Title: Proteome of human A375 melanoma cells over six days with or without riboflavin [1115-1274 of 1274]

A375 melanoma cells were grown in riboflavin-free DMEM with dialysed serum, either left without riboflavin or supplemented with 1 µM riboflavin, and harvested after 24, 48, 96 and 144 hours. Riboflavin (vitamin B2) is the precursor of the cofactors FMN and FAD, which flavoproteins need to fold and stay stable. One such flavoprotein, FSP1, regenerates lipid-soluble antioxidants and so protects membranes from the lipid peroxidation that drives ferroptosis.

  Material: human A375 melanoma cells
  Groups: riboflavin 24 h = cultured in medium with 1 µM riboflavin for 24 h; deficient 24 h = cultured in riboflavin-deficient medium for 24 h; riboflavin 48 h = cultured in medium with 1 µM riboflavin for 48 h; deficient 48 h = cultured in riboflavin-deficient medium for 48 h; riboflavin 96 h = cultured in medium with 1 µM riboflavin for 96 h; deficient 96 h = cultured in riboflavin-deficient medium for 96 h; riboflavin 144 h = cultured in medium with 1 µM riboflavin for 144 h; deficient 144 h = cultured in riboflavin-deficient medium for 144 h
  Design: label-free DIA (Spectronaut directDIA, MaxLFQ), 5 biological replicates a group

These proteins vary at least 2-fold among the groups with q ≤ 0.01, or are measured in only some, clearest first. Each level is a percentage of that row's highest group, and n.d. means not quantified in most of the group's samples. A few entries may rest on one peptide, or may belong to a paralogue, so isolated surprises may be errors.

gene name,name,riboflavin 24 h,deficient 24 h,riboflavin 48 h,deficient 48 h,riboflavin 96 h,deficient 96 h,riboflavin 144 h,deficient 144 h
EPB41L5,Band 4.1-like protein 5,95,100,95,89,84,69,89,50
FRMD3,FERM domain-containing protein 3,100,83,82,95,68,44,60,45
SNCA,Alpha-synuclein,39,31,36,32,28,50,63,100
ACACB,Acetyl-CoA carboxylase 2,n.d.,n.d.,n.d.,n.d.,100,97,23,66
RPS10,Small ribosomal subunit protein eS10,48,55,49,40,54,82,41,100
SLC7A6OS,Probable RNA polymerase II nuclear localization protein SLC7A6OS,86,94,36,79,65,100,60,67
CARD6,Caspase recruitment domain-containing protein 6,42,35,49,50,45,42,56,100
DUS1L,tRNA-dihydrouridine(16/17) synthase [NAD(P)(+)]-like,96,62,84,n.d.,100,n.d.,77,n.d.
ST7,Suppressor of tumorigenicity 7 protein,85,100,82,74,86,83,47,71
ABRACL,Costars family protein ABRACL,82,69,38,84,77,97,100,99
AKIRIN2,Akirin-2,98,100,78,72,81,63,43,n.d.
NIPSNAP1,Protein NipSnap homolog 1,48,35,49,53,47,55,89,100
VAMP4,Vesicle-associated membrane protein 4,57,49,52,61,59,58,100,78
RPIA,Ribose-5-phosphate isomerase,100,82,80,75,79,87,61,46
CASP9,Caspase-9,50,59,63,58,64,60,100,82
EPS8L1,Epidermal growth factor receptor kinase substrate 8-like protein 1,82,82,94,n.d.,100,n.d.,69,46
S100A4,Protein S100-A4,64,48,42,51,46,72,71,100
DIXDC1,Dixin,89,87,100,97,70,n.d.,82,47
PIGL,N-acetylglucosaminyl-phosphatidylinositol de-N-acetylase,49,48,55,42,76,84,50,100
STK11,Serine/threonine-protein kinase STK11,80,76,72,100,71,40,94,91
COQ9,"Ubiquinone biosynthesis protein COQ9, mitochondrial",48,52,53,66,61,51,100,70
FKBP1A,Peptidyl-prolyl cis-trans isomerase FKBP1A,59,60,39,57,75,93,81,100
ZWINT,Outer kinetochore KNL1 complex subunit ZWINT,100,97,60,63,68,71,46,n.d.
RHOF,Rho-related GTP-binding protein RhoF,58,50,43,66,58,95,56,100
B2M,Beta-2-microglobulin,88,87,95,100,90,76,65,50
DCBLD2,"Discoidin, CUB and LCCL domain-containing protein 2",94,100,66,79,83,82,46,58
SLC35D2,Nucleotide sugar transporter SLC35D2,90,100,93,88,86,84,44,73
LZTS2,Leucine zipper putative tumor suppressor 2,76,100,93,95,68,50,95,79
CD59,CD59 glycoprotein,56,57,38,67,59,57,100,60
MIA2,Melanoma inhibitory activity protein 2,78,65,46,59,67,100,87,92
PPP6R2,Serine/threonine-protein phosphatase 6 regulatory subunit 2,48,57,53,64,54,51,86,100
APLP2,Amyloid beta precursor like protein 2,100,83,85,82,69,63,64,38
PDE4D,"3',5'-cyclic-AMP phosphodiesterase 4D",n.d.,n.d.,n.d.,46,54,51,57,100
TRIM38,E3 ubiquitin-protein ligase TRIM38,63,73,37,58,60,79,86,100
HOXC8,Homeobox protein Hox-C8,89,100,85,66,80,82,63,47
C1GALT1C1,C1GALT1-specific chaperone 1,76,100,76,81,79,76,56,49
PLCG2,"1-phosphatidylinositol 4,5-bisphosphate phosphodiesterase gamma-2",61,56,62,60,48,65,83,100
TPD52L1,Tumor protein D53,78,60,46,60,62,89,97,100
HAGHL,Hydroxyacylglutathione hydrolase-like protein,n.d.,n.d.,n.d.,47,n.d.,n.d.,89,100
MAGEA2,Melanoma-associated antigen 2,100,68,83,62,74,69,45,39
IGFBP2,Insulin-like growth factor-binding protein 2,95,93,86,100,82,48,55,n.d.
TPD52L2,Tumor protein D54,78,53,36,34,52,100,65,100
ZZZ3,ZZ-type zinc finger-containing protein 3,87,100,74,80,84,55,68,49
CADM4,Cell adhesion molecule 4,90,100,89,80,87,71,77,48
PPAN,Suppressor of SWI4 1 homolog,86,79,81,83,77,100,50,93
COX5B,"Cytochrome c oxidase subunit 5B, mitochondrial",52,61,40,64,61,62,100,82
CENPO,Centromere protein O,66,100,78,68,65,56,42,n.d.
MT-CO1,Cytochrome c oxidase subunit 1,66,49,45,68,42,78,96,100
LMTK2,Serine/threonine-protein kinase LMTK2,60,77,83,49,78,91,79,100
NTHL1,Endonuclease III-like protein 1,100,81,90,79,76,n.d.,92,n.d.
BACE2,Beta-secretase 2,56,100,85,65,63,44,n.d.,n.d.
ING3,Inhibitor of growth protein 3,94,100,88,72,73,73,65,45
CCDC28B,Coiled-coil domain-containing protein 28B,60,65,68,100,50,n.d.,98,79
PCBD2,Pterin-4-alpha-carbinolamine dehydratase 2,53,34,46,n.d.,62,75,68,100
EPDR1,Mammalian ependymin-related protein 1,40,54,100,40,58,58,54,62
ITM2B,Integral membrane protein 2B,68,97,100,92,75,57,58,47
TMBIM1,Protein lifeguard 3,42,41,n.d.,n.d.,47,59,44,100
CMC4,Cx9C motif-containing protein 4,47,61,36,56,49,100,74,90
RILPL1,RILP-like protein 1,52,49,43,44,43,68,82,100
WNT5A,Protein Wnt-5a,81,n.d.,n.d.,42,n.d.,100,38,79
GBP1,Guanylate-binding protein 1,62,61,47,65,65,66,100,73
CAPS,Calcyphosin,41,39,45,43,62,52,90,100
SLCO4A1,Solute carrier organic anion transporter family member 4A1,86,100,58,91,70,79,46,50
PCDHGC3,Protocadherin gamma-C3,71,72,82,82,100,61,76,45
CCN2,CCN family member 2,n.d.,50,n.d.,n.d.,n.d.,100,n.d.,n.d.
RTL6,Retrotransposon Gag-like protein 6,70,n.d.,100,n.d.,n.d.,n.d.,37,n.d.
TFDP2,Transcription factor Dp-2,n.d.,n.d.,55,n.d.,n.d.,49,100,63
SIX5,Homeobox protein SIX5,74,84,80,92,87,48,100,59
ZDHHC12,Palmitoyltransferase ZDHHC12,86,77,42,100,n.d.,n.d.,n.d.,n.d.
CKS1B,Cyclin-dependent kinases regulatory subunit 1,100,55,90,78,90,92,61,37
AFAP1L1,Actin filament-associated protein 1-like 1,90,100,76,67,81,49,44,n.d.
NFXL1,NF-X1-type zinc finger protein NFXL1,80,73,42,81,81,89,100,96
SIVA1,Apoptosis regulatory protein Siva,100,81,n.d.,n.d.,n.d.,45,n.d.,n.d.
ID1,DNA-binding protein inhibitor ID-1,100,93,51,57,56,83,40,56
CDC42EP1,Cdc42 effector protein 1,n.d.,n.d.,n.d.,n.d.,96,100,88,45
PLA2G7,Platelet-activating factor acetylhydrolase,n.d.,n.d.,72,39,100,n.d.,n.d.,n.d.
SULT1A1/SULT1A2,Sulfotransferase 1A1,n.d.,n.d.,n.d.,46,n.d.,64,72,100
CD9,CD9 antigen,76,79,46,61,46,100,92,94
GOLM1,Golgi membrane protein 1,91,100,62,55,65,82,50,50
IER2,Immediate early response gene 2 protein,62,88,n.d.,n.d.,89,100,n.d.,47
ZMYND11,Zinc finger MYND domain-containing protein 11,100,83,93,88,71,69,n.d.,50
AMMECR1L,AMMECR1-like protein,84,82,82,77,100,77,56,48
PPP1R14B,Protein phosphatase 1 regulatory subunit 14B,80,46,37,40,46,100,60,85
TIMM22,Mitochondrial import inner membrane translocase subunit Tim22,84,84,86,84,80,69,100,50
FBXL8,F-box/LRR-repeat protein 8,n.d.,n.d.,n.d.,39,n.d.,n.d.,65,100
TNFRSF10B,Tumor necrosis factor receptor superfamily member 10B,47,59,48,56,82,88,66,100
ALCAM,CD166 antigen,49,54,52,43,71,100,59,68
PHIP,PH-interacting protein,53,71,61,52,61,100,40,95
SDHD,"Succinate dehydrogenase [ubiquinone] cytochrome b small subunit, mitochondrial",91,98,100,62,70,39,88,n.d.
TCEA2,Transcription elongation factor A protein 2,76,58,84,100,76,69,68,45
PLSCR3,Phospholipid scramblase 3,54,46,63,67,54,58,100,78
SLC39A1,Zinc transporter ZIP1,80,77,100,85,96,48,77,62
KLF4,Krueppel-like factor 4,42,75,n.d.,51,100,87,47,37
SP1,Transcription factor Sp1,100,100,45,92,78,86,87,66
GLUD2,"Glutamate dehydrogenase 2, mitochondrial",60,50,62,49,61,47,69,100
CUL9,Cullin-9,52,54,62,72,79,47,100,99
STX6,Syntaxin-6,64,49,60,59,69,71,90,100
RRP15,RRP15-like protein,87,85,82,79,81,100,49,81
CBX5,Chromobox protein homolog 5,76,48,69,57,58,93,55,100
CRYL1,Lambda-crystallin homolog,n.d.,n.d.,n.d.,46,n.d.,n.d.,100,57
GPR39,G-protein coupled receptor 39,44,n.d.,n.d.,n.d.,n.d.,96,n.d.,100
TTC7A,Tetratricopeptide repeat protein 7A,77,73,100,81,67,43,n.d.,n.d.
PDPK2P,Putative 3-phosphoinositide-dependent protein kinase 2,n.d.,39,100,n.d.,n.d.,n.d.,n.d.,n.d.
MT-ND4,NADH-ubiquinone oxidoreductase chain 4,56,58,56,55,50,58,60,100
DESI1,Desumoylating isopeptidase 1,51,72,77,100,65,57,69,42
ZNF689,Zinc finger protein 689,88,69,100,71,85,66,72,43
CLN5,Bis(monoacylglycero)phosphate synthase CLN5,55,56,48,61,71,78,92,100
RPLP1,Large ribosomal subunit protein P1,93,96,100,69,79,96,45,95
NT5E,5'-nucleotidase,62,61,46,52,52,59,100,79
RPL18,Large ribosomal subunit protein eL18,52,65,51,48,55,100,42,92
SAMD9L,Sterile alpha motif domain-containing protein 9-like,49,51,n.d.,77,n.d.,83,81,100
ALPP/ALPG,"Alkaline phosphatase, placental type",77,95,85,72,77,100,n.d.,45
NAP1L1,Nucleosome assembly protein 1-like 1,90,92,100,88,83,100,45,64
CBARP,Voltage-dependent calcium channel beta subunit-associated regulatory protein,48,n.d.,58,60,83,n.d.,100,79
AGA,N(4)-(beta-N-acetylglucosaminyl)-L-asparaginase,59,61,41,59,54,64,97,100
USP6NL,USP6 N-terminal-like protein,90,76,100,81,67,n.d.,57,46
RPS3,Small ribosomal subunit protein uS3,56,65,53,54,66,91,50,100
COQ4,"Ubiquinone biosynthesis protein COQ4 homolog, mitochondrial",60,65,78,100,69,68,n.d.,42
ZMAT3,Zinc finger matrin-type protein 3,n.d.,n.d.,n.d.,43,40,46,69,100
SLC38A9,Neutral amino acid transporter 9,82,49,64,52,71,81,60,100
HR,Lysine-specific demethylase hairless,93,93,71,100,85,99,50,68
TASP1,Threonine aspartase 1,50,72,56,66,80,91,100,95
ZFP64,Zinc finger protein 64,64,97,46,90,88,74,100,88
CD151,CD151 antigen,73,78,48,68,67,100,74,86
HIVEP3,Transcription factor HIVEP3,n.d.,n.d.,n.d.,n.d.,n.d.,n.d.,100,49
ZNF189,Zinc finger protein 189,89,70,87,78,100,71,88,45
ZFAND1,AN1-type zinc finger protein 1,68,65,43,60,79,77,100,89
CTSF,Cathepsin F,n.d.,n.d.,50,56,57,n.d.,100,70
NDUFAF8,NADH dehydrogenase [ubiquinone] 1 alpha subcomplex assembly factor 8,66,89,45,86,76,69,100,63
RIMKLB,Beta-citrylglutamate synthase B,74,70,100,77,71,68,46,44
RPS20,Small ribosomal subunit protein uS10,53,56,48,57,66,98,59,100
MTFR2,Mitochondrial fission regulator 2,61,100,77,75,83,46,66,56
ZFP82,Zinc finger protein 82 homolog,74,90,70,65,100,82,53,47
ATF3,Cyclic AMP-dependent transcription factor ATF-3,n.d.,n.d.,n.d.,n.d.,n.d.,100,n.d.,48
MRPL51,Large ribosomal subunit protein mL51,61,53,65,50,65,70,99,100
ABCC5,ATP-binding cassette sub-family C member 5,85,73,77,45,82,93,77,100
DMAC1,Distal membrane-arm assembly complex protein 1,81,90,98,98,n.d.,47,n.d.,100
PPP1R11,E3 ubiquitin-protein ligase PPP1R11,57,43,54,46,69,59,78,100
TMEM35B,Transmembrane protein 35B,49,50,60,58,60,69,50,100
TPM1,Tropomyosin alpha-1 chain,97,100,91,90,99,83,48,56
DIAPH3,Protein diaphanous homolog 3,100,96,88,64,68,78,45,n.d.
TOM1L2,TOM1-like protein 2,72,46,73,71,74,74,100,95
RSBN1L,Lysine-specific demethylase RSBN1L,100,87,74,82,86,69,76,49
RNF113A,E3 ubiquitin-protein ligase RNF113A,56,47,61,55,60,89,70,100
SLC43A3,Equilibrative nucleobase transporter 1,100,77,95,79,94,87,52,47
SGK3,Serine/threonine-protein kinase Sgk3,38,49,46,100,80,n.d.,72,n.d.
CCNE2,G1/S-specific cyclin-E2,100,84,72,67,45,n.d.,n.d.,n.d.
SLC25A16,Solute carrier family 25 member 16,100,67,76,47,72,n.d.,n.d.,n.d.
WEE1,Wee1-like protein kinase,85,100,89,74,65,69,50,n.d.
SFN,14-3-3 protein sigma,51,52,n.d.,49,55,100,n.d.,97
ZNF740,Zinc finger protein 740,79,90,49,100,72,73,100,71
ENO3,Beta-enolase,53,82,50,74,67,92,100,97
COL4A3,Collagen alpha-3(IV) chain,89,93,n.d.,99,74,48,100,59
UBR7,Putative E3 ubiquitin-protein ligase UBR7,82,100,72,76,78,84,70,48
MOB3C,MOB kinase activator 3C,68,n.d.,n.d.,n.d.,n.d.,73,47,100
RPAIN,RPA-interacting protein,81,68,49,91,65,84,99,100
CCDC154,Coiled-coil domain-containing protein 154,57,97,n.d.,n.d.,n.d.,81,n.d.,100
CEBPE,CCAAT/enhancer-binding protein epsilon,n.d.,n.d.,100,79,n.d.,n.d.,n.d.,n.d.
SERPINB11,Serpin B11,n.d.,n.d.,n.d.,100,n.d.,87,82,n.d.
AFF1,AF4/FMR2 family member 1,100,n.d.,n.d.,n.d.,n.d.,n.d.,n.d.,n.d.